**Protein levels in Th-MYCN mouse neuroblastoma tumours under a proline- and arginine-free diet, DFMO, or both (1 to 115 of 230)**

Th-MYCN transgenic mice overexpress MYCN in neural-crest-derived cells and develop spontaneous abdominal neuroblastomas. Tumours were collected from mice fed a control diet or a diet lacking proline and arginine, each with or without difluoromethylornithine (DFMO) at 1% in the drinking water. DFMO irreversibly inhibits ornithine decarboxylase (ODC), the first step of polyamine synthesis. Removing dietary proline and arginine lowers circulating ornithine, the substrate of ODC, so the combination is meant to deplete tumour polyamines more deeply than either treatment alone.

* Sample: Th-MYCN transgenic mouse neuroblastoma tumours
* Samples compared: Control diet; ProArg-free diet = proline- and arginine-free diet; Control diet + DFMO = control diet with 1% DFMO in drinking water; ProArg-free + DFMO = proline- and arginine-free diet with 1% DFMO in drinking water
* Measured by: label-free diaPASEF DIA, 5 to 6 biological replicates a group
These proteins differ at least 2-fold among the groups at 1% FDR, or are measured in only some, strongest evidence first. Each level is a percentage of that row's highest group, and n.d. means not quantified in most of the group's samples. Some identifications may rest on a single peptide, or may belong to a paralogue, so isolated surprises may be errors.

* Nptx2 (Neuronal pentraxin-2) [Control diet = 76, ProArg-free diet = 100, Control diet + DFMO = 17, ProArg-free + DFMO = 8]
* Ckmt1 (Creatine kinase U-type, mitochondrial) [Control diet = 10, ProArg-free diet = 9, Control diet + DFMO = 43, ProArg-free + DFMO = 100]
* Odc1 (Ornithine decarboxylase) [Control diet = 16, ProArg-free diet = 22, Control diet + DFMO = 100, ProArg-free + DFMO = 46]
* Tceal5 (Transcription elongation factor A protein-like 5) [Control diet = 9, ProArg-free diet = 14, Control diet + DFMO = 28, ProArg-free + DFMO = 100]
* Gng4 (Guanine nucleotide-binding protein G(I)/G(S)/G(O) subunit gamma-4) [Control diet = 10, ProArg-free diet = n.d., Control diet + DFMO = 55, ProArg-free + DFMO = 100]
* Minar2 (Major intrinsically disordered NOTCH2-binding receptor 1-like homolog) [Control diet = 15, ProArg-free diet = 14, Control diet + DFMO = 40, ProArg-free + DFMO = 100]
* Plcxd3 (PI-PLC X domain-containing protein 3) [Control diet = 10, ProArg-free diet = 11, Control diet + DFMO = 17, ProArg-free + DFMO = 100]
* Cartpt (Cocaine- and amphetamine-regulated transcript protein) [Control diet = 12, ProArg-free diet = 13, Control diet + DFMO = 49, ProArg-free + DFMO = 100]
* Plxnb3 (Plexin-B3) [Control diet = 71, ProArg-free diet = 10, Control diet + DFMO = 32, ProArg-free + DFMO = 100]
* Negr1 (Neuronal growth regulator 1) [Control diet = 19, ProArg-free diet = 25, Control diet + DFMO = 43, ProArg-free + DFMO = 100]
* Nab2 (NGFI-A-binding protein 2) [Control diet = 22, ProArg-free diet = 15, Control diet + DFMO = 24, ProArg-free + DFMO = 100]
* Rcan2 (Calcipressin-2) [Control diet = 22, ProArg-free diet = 18, Control diet + DFMO = 96, ProArg-free + DFMO = 100]
* Sncg (Gamma-synuclein) [Control diet = 14, ProArg-free diet = 12, Control diet + DFMO = 28, ProArg-free + DFMO = 100]
* Syn2 (Synapsin-2) [Control diet = 19, ProArg-free diet = 15, Control diet + DFMO = 34, ProArg-free + DFMO = 100]
* Dusp7 (Dual specificity protein phosphatase 7) [Control diet = 63, ProArg-free diet = 100, Control diet + DFMO = 54, ProArg-free + DFMO = 19]
* H1-3 (Histone H1.3) [Control diet = 76, ProArg-free diet = 100, Control diet + DFMO = 61, ProArg-free + DFMO = 22]
* Sult4a1 (Sulfotransferase 4A1) [Control diet = 23, ProArg-free diet = 21, Control diet + DFMO = 52, ProArg-free + DFMO = 100]
* Mfge8 (Lactadherin) [Control diet = 33, ProArg-free diet = 30, Control diet + DFMO = 24, ProArg-free + DFMO = 100]
* Fosl2 (Fos-related antigen 2) [Control diet = 23, ProArg-free diet = 23, Control diet + DFMO = 23, ProArg-free + DFMO = 100]
* Trpv2 (Transient receptor potential cation channel subfamily V member 2) [Control diet = 19, ProArg-free diet = 21, Control diet + DFMO = 31, ProArg-free + DFMO = 100]
* Ebf3 (Transcription factor COE3) [Control diet = 25, ProArg-free diet = 24, Control diet + DFMO = 78, ProArg-free + DFMO = 100]
* Oxr1 (Oxidation resistance protein 1) [Control diet = 26, ProArg-free diet = 26, Control diet + DFMO = 45, ProArg-free + DFMO = 100]
* L1cam (Neural cell adhesion molecule L1) [Control diet = 22, ProArg-free diet = 20, Control diet + DFMO = 48, ProArg-free + DFMO = 100]
* Cpne2 (Copine-2) [Control diet = 27, ProArg-free diet = 26, Control diet + DFMO = 45, ProArg-free + DFMO = 100]
* Atp2b1 (Plasma membrane calcium-transporting ATPase 1) [Control diet = 34, ProArg-free diet = 36, Control diet + DFMO = 52, ProArg-free + DFMO = 100]
* Peg12 (FRAT3) [Control diet = 88, ProArg-free diet = 100, Control diet + DFMO = 71, ProArg-free + DFMO = 20]
* Epm2aip1 (EPM2A-interacting protein 1) [Control diet = 37, ProArg-free diet = 33, Control diet + DFMO = 64, ProArg-free + DFMO = 100]
* Dpysl3 (Dihydropyrimidinase-like 3) [Control diet = 24, ProArg-free diet = 22, Control diet + DFMO = 53, ProArg-free + DFMO = 100]
* Fbn2 (Fibrillin-2) [Control diet = 24, ProArg-free diet = n.d., Control diet + DFMO = n.d., ProArg-free + DFMO = 100]
* Ifitm2 (Interferon-induced transmembrane protein 2) [Control diet = 29, ProArg-free diet = 29, Control diet + DFMO = 50, ProArg-free + DFMO = 100]
* Ttc39a (Tetratricopeptide repeat protein 39A) [Control diet = 100, ProArg-free diet = 87, Control diet + DFMO = 66, ProArg-free + DFMO = 32]
* Kif15 (Kinesin-like protein KIF15) [Control diet = 90, ProArg-free diet = 100, Control diet + DFMO = 57, ProArg-free + DFMO = 30]
* Ag2 (Uncharacterized protein C11orf96 homolog) [Control diet = 100, ProArg-free diet = 89, Control diet + DFMO = 62, ProArg-free + DFMO = 32]
* Ppp1r17 (Protein phosphatase 1 regulatory subunit 17) [Control diet = 89, ProArg-free diet = 100, Control diet + DFMO = 60, ProArg-free + DFMO = 29]
* Camk2d (Calcium/calmodulin-dependent protein kinase type II subunit delta) [Control diet = 27, ProArg-free diet = 29, Control diet + DFMO = 36, ProArg-free + DFMO = 100]
* Gatd3 (Glutamine amidotransferase-like class 1 domain-containing protein 3, mitochondrial) [Control diet = 42, ProArg-free diet = 34, Control diet + DFMO = 44, ProArg-free + DFMO = 100]
* Dpysl4 (Dihydropyrimidinase-related protein 4) [Control diet = 29, ProArg-free diet = 26, Control diet + DFMO = 100, ProArg-free + DFMO = 97]
* Otud3 (OTU domain-containing protein 3) [Control diet = 100, ProArg-free diet = 53, Control diet + DFMO = 48, ProArg-free + DFMO = 30]
* Efcab7 (EF-hand calcium-binding domain-containing protein 7) [Control diet = 99, ProArg-free diet = 100, Control diet + DFMO = 56, ProArg-free + DFMO = 31]
* Espl1 (Separin) [Control diet = 89, ProArg-free diet = 100, Control diet + DFMO = 72, ProArg-free + DFMO = 36]
* Stx1b (Syntaxin-1B) [Control diet = 25, ProArg-free diet = 24, Control diet + DFMO = 44, ProArg-free + DFMO = 100]
* Firrm (FIGNL1-interacting regulator of recombination and mitosis) [Control diet = 85, ProArg-free diet = 100, Control diet + DFMO = 84, ProArg-free + DFMO = 36]
* Pttg1 (Securin) [Control diet = 99, ProArg-free diet = 100, Control diet + DFMO = 74, ProArg-free + DFMO = 35]
* Ppp1r14a (Protein phosphatase 1 regulatory subunit 14A) [Control diet = 97, ProArg-free diet = 100, Control diet + DFMO = 42, ProArg-free + DFMO = 30]
* Zcchc3 (Zinc finger CCHC domain-containing protein 3) [Control diet = 88, ProArg-free diet = 100, Control diet + DFMO = 57, ProArg-free + DFMO = 31]
* Prkar1b (cAMP-dependent protein kinase type I-beta regulatory subunit) [Control diet = 34, ProArg-free diet = 29, Control diet + DFMO = 42, ProArg-free + DFMO = 100]
* Cpeb4 (Cytoplasmic polyadenylation element-binding protein 4) [Control diet = 42, ProArg-free diet = 36, Control diet + DFMO = 54, ProArg-free + DFMO = 100]
* Fry (Protein furry homolog) [Control diet = 27, ProArg-free diet = 34, Control diet + DFMO = 49, ProArg-free + DFMO = 100]
* Rcan3 (Calcipressin-3) [Control diet = 32, ProArg-free diet = 35, Control diet + DFMO = 68, ProArg-free + DFMO = 100]
* Lifr (Leukemia inhibitory factor receptor) [Control diet = 100, ProArg-free diet = 28, Control diet + DFMO = 99, ProArg-free + DFMO = 33]
* Pitpnm2 (Membrane-associated phosphatidylinositol transfer protein 2) [Control diet = 31, ProArg-free diet = 31, Control diet + DFMO = 49, ProArg-free + DFMO = 100]
* P18528 (Ig heavy chain V region 6.96) [Control diet = 60, ProArg-free diet = 27, Control diet + DFMO = 100, ProArg-free + DFMO = 90]
* AW551984 (von Willebrand factor A domain-containing protein 5A) [Control diet = 36, ProArg-free diet = 25, Control diet + DFMO = 55, ProArg-free + DFMO = 100]
* Ssbp3 (Single-stranded DNA-binding protein 3) [Control diet = 100, ProArg-free diet = 88, Control diet + DFMO = 47, ProArg-free + DFMO = 32]
* Apba1 (Amyloid-beta A4 precursor protein-binding family A member 1) [Control diet = 31, ProArg-free diet = 37, Control diet + DFMO = 74, ProArg-free + DFMO = 100]
* Tceal3 (Transcription elongation factor A protein-like 3) [Control diet = 30, ProArg-free diet = 25, Control diet + DFMO = 58, ProArg-free + DFMO = 100]
* Syn3 (Synapsin-3) [Control diet = 38, ProArg-free diet = 34, Control diet + DFMO = 53, ProArg-free + DFMO = 100]
* Rtn1 (Reticulon-1) [Control diet = 28, ProArg-free diet = 28, Control diet + DFMO = 47, ProArg-free + DFMO = 100]
* Dach2 (Dachshund homolog 2) [Control diet = 100, ProArg-free diet = 98, Control diet + DFMO = 57, ProArg-free + DFMO = 34]
* Clvs1 (Clavesin-1) [Control diet = 30, ProArg-free diet = 28, Control diet + DFMO = 58, ProArg-free + DFMO = 100]
* Hint2 (Adenosine 5'-monophosphoramidase HINT2) [Control diet = 39, ProArg-free diet = 42, Control diet + DFMO = 54, ProArg-free + DFMO = 100]
* Cpeb3 (Cytoplasmic polyadenylation element-binding protein 3) [Control diet = 44, ProArg-free diet = 27, Control diet + DFMO = 52, ProArg-free + DFMO = 100]
* Zdbf2 (Zinc finger, DBF-type containing 2) [Control diet = 82, ProArg-free diet = 100, Control diet + DFMO = 77, ProArg-free + DFMO = 35]
* Nrp1 (Neuropilin-1) [Control diet = 36, ProArg-free diet = 27, Control diet + DFMO = 39, ProArg-free + DFMO = 100]
* Spag5 (Sperm-associated antigen 5) [Control diet = 100, ProArg-free diet = 100, Control diet + DFMO = 83, ProArg-free + DFMO = 44]
* Ifrd2 (Interferon-related developmental regulator 2) [Control diet = 90, ProArg-free diet = 100, Control diet + DFMO = 46, ProArg-free + DFMO = 33]
* Sfxn3 (Sideroflexin-3) [Control diet = 30, ProArg-free diet = 31, Control diet + DFMO = 42, ProArg-free + DFMO = 100]
* Plxna4 (Plexin-A4) [Control diet = 35, ProArg-free diet = 35, Control diet + DFMO = 75, ProArg-free + DFMO = 100]
* Baz1a (Bromodomain adjacent to zinc finger domain protein 1A) [Control diet = 100, ProArg-free diet = 100, Control diet + DFMO = 70, ProArg-free + DFMO = 32]
* Arhgap26 (Rho GTPase-activating protein 26) [Control diet = 38, ProArg-free diet = 34, Control diet + DFMO = 54, ProArg-free + DFMO = 100]
* Pxylp1 (2-phosphoxylose phosphatase 1) [Control diet = 100, ProArg-free diet = 78, Control diet + DFMO = 70, ProArg-free + DFMO = 28]
* Mturn (Maturin) [Control diet = 41, ProArg-free diet = 42, Control diet + DFMO = 66, ProArg-free + DFMO = 100]
* Inpp5a (Inositol polyphosphate-5-phosphatase A) [Control diet = 36, ProArg-free diet = 37, Control diet + DFMO = 49, ProArg-free + DFMO = 100]
* Uri1 (Unconventional prefoldin RPB5 interactor) [Control diet = 91, ProArg-free diet = 100, Control diet + DFMO = 61, ProArg-free + DFMO = 41]
* Dna2 (DNA replication ATP-dependent helicase/nuclease DNA2) [Control diet = 88, ProArg-free diet = 100, Control diet + DFMO = 69, ProArg-free + DFMO = 37]
* Gpc6 (Glypican 6) [Control diet = 37, ProArg-free diet = 39, Control diet + DFMO = 64, ProArg-free + DFMO = 100]
* Slc10a4 (Sodium/bile acid cotransporter 4) [Control diet = 100, ProArg-free diet = 90, Control diet + DFMO = 81, ProArg-free + DFMO = 36]
* Dusp8 (Dual specificity protein phosphatase 8) [Control diet = 90, ProArg-free diet = 100, Control diet + DFMO = 75, ProArg-free + DFMO = 37]
* Mapre3 (Microtubule-associated protein RP/EB family member 3) [Control diet = 34, ProArg-free diet = 34, Control diet + DFMO = 49, ProArg-free + DFMO = 100]
* Ighg2b (Immunoglobulin heavy constant gamma 2B) [Control diet = 33, ProArg-free diet = 31, Control diet + DFMO = 71, ProArg-free + DFMO = 100]
* Dmac2l (ATP synthase subunit s, mitochondrial) [Control diet = 41, ProArg-free diet = 36, Control diet + DFMO = 45, ProArg-free + DFMO = 100]
* Wipi1 (WD repeat domain phosphoinositide-interacting protein 1) [Control diet = 34, ProArg-free diet = 31, Control diet + DFMO = 36, ProArg-free + DFMO = 100]
* Ces2e (Pyrethroid hydrolase Ces2e) [Control diet = 100, ProArg-free diet = 46, Control diet + DFMO = 54, ProArg-free + DFMO = 34]
* Pradc1 (Protease-associated domain-containing protein 1) [Control diet = 54, ProArg-free diet = 41, Control diet + DFMO = 82, ProArg-free + DFMO = 100]
* Atpsckmt (ATP synthase subunit C lysine N-methyltransferase) [Control diet = n.d., ProArg-free diet = n.d., Control diet + DFMO = 100, ProArg-free + DFMO = 34]
* Zcchc9 (Zinc finger CCHC domain-containing protein 9) [Control diet = 96, ProArg-free diet = 100, Control diet + DFMO = 70, ProArg-free + DFMO = 41]
* Cdc6 (Cell division control protein 6 homolog) [Control diet = 100, ProArg-free diet = 80, Control diet + DFMO = 65, ProArg-free + DFMO = 33]
* Twsg1 (Twisted gastrulation protein homolog 1) [Control diet = 55, ProArg-free diet = 36, Control diet + DFMO = 49, ProArg-free + DFMO = 100]
* Pnpo (Pyridoxine-5'-phosphate oxidase) [Control diet = 61, ProArg-free diet = 100, Control diet + DFMO = 31, ProArg-free + DFMO = 31]
* Utp23 (rRNA-processing protein UTP23 homolog) [Control diet = 97, ProArg-free diet = 100, Control diet + DFMO = 69, ProArg-free + DFMO = 37]
* Alpl (Alkaline phosphatase, tissue-nonspecific isozyme) [Control diet = 39, ProArg-free diet = 32, Control diet + DFMO = 46, ProArg-free + DFMO = 100]
* Dclk1 (Serine/threonine-protein kinase DCLK1) [Control diet = 33, ProArg-free diet = 33, Control diet + DFMO = 59, ProArg-free + DFMO = 100]
* Q5XFZ0 (UPF0711 protein C18orf21 homolog) [Control diet = 99, ProArg-free diet = 100, Control diet + DFMO = 61, ProArg-free + DFMO = 37]
* Enpp5 (Ectonucleotide pyrophosphatase/phosphodiesterase family member 5) [Control diet = 40, ProArg-free diet = 39, Control diet + DFMO = 46, ProArg-free + DFMO = 100]
* Pwwp3b (PWWP domain-containing DNA repair factor 3B) [Control diet = 88, ProArg-free diet = 100, Control diet + DFMO = 64, ProArg-free + DFMO = 31]
* Bsn (Protein bassoon) [Control diet = 33, ProArg-free diet = 32, Control diet + DFMO = 52, ProArg-free + DFMO = 100]
* Slc44a1 (Choline transporter-like protein 1) [Control diet = 44, ProArg-free diet = 50, Control diet + DFMO = 64, ProArg-free + DFMO = 100]
* Syt5 (Synaptotagmin-5) [Control diet = 40, ProArg-free diet = 32, Control diet + DFMO = 46, ProArg-free + DFMO = 100]
* Acot9 (Acyl-coenzyme A thioesterase 9, mitochondrial) [Control diet = 42, ProArg-free diet = 39, Control diet + DFMO = 52, ProArg-free + DFMO = 100]
* Nrxn1 (Neurexin-1) [Control diet = 31, ProArg-free diet = 31, Control diet + DFMO = 53, ProArg-free + DFMO = 100]
* Acadsb (Short/branched chain specific acyl-CoA dehydrogenase, mitochondrial) [Control diet = 48, ProArg-free diet = 39, Control diet + DFMO = 59, ProArg-free + DFMO = 100]
* Knstrn (Small kinetochore-associated protein) [Control diet = 100, ProArg-free diet = 93, Control diet + DFMO = 85, ProArg-free + DFMO = 43]
* Cisd1 (CDGSH iron-sulfur domain-containing protein 1) [Control diet = 47, ProArg-free diet = 45, Control diet + DFMO = 52, ProArg-free + DFMO = 100]
* Hsd17b10 (3-hydroxyacyl-CoA dehydrogenase type-2) [Control diet = 43, ProArg-free diet = 38, Control diet + DFMO = 51, ProArg-free + DFMO = 100]
* Prkacb (cAMP-dependent protein kinase catalytic subunit beta) [Control diet = 47, ProArg-free diet = 44, Control diet + DFMO = 64, ProArg-free + DFMO = 100]
* Insm2 (Insulinoma-associated protein 2) [Control diet = 100, ProArg-free diet = 98, Control diet + DFMO = 73, ProArg-free + DFMO = 40]
* Atp6v0a1 (V-type proton ATPase 116 kDa subunit a 1) [Control diet = 37, ProArg-free diet = 38, Control diet + DFMO = 50, ProArg-free + DFMO = 100]
* Abat (4-aminobutyrate aminotransferase, mitochondrial) [Control diet = 32, ProArg-free diet = 32, Control diet + DFMO = 55, ProArg-free + DFMO = 100]
* Adgrg1 (Adhesion G-protein coupled receptor G1) [Control diet = 83, ProArg-free diet = 100, Control diet + DFMO = 57, ProArg-free + DFMO = 39]
* Trim9 (E3 ubiquitin-protein ligase TRIM9) [Control diet = 37, ProArg-free diet = 32, Control diet + DFMO = 58, ProArg-free + DFMO = 100]
* Oxct1 (Succinyl-CoA:3-ketoacid coenzyme A transferase 1, mitochondrial) [Control diet = 42, ProArg-free diet = 43, Control diet + DFMO = 53, ProArg-free + DFMO = 100]
* Exo1 (Exonuclease 1) [Control diet = 89, ProArg-free diet = 100, Control diet + DFMO = 83, ProArg-free + DFMO = 45]
* Atp1a2 (Sodium/potassium-transporting ATPase subunit alpha-2) [Control diet = 35, ProArg-free diet = 35, Control diet + DFMO = 45, ProArg-free + DFMO = 100]
* Plk1 (Serine/threonine-protein kinase PLK1) [Control diet = 91, ProArg-free diet = 100, Control diet + DFMO = 79, ProArg-free + DFMO = 44]
* Ptgr3 (Prostaglandin reductase-3) [Control diet = 40, ProArg-free diet = 43, Control diet + DFMO = 53, ProArg-free + DFMO = 100]

Ornithine decarboxylase (Odc1) is highest in tumours given DFMO on the control diet, in line with the known build-up of the enzyme when it is inhibited and polyamines fall. Neuronal and synaptic proteins such as Cartpt, Syn2, Sncg, L1cam, Negr1 and Gng4 are highest in tumours given the combined diet and DFMO, while histone H1.3 and Mis18bp1 are lowest there. Tumour collection timing differed between treatment groups.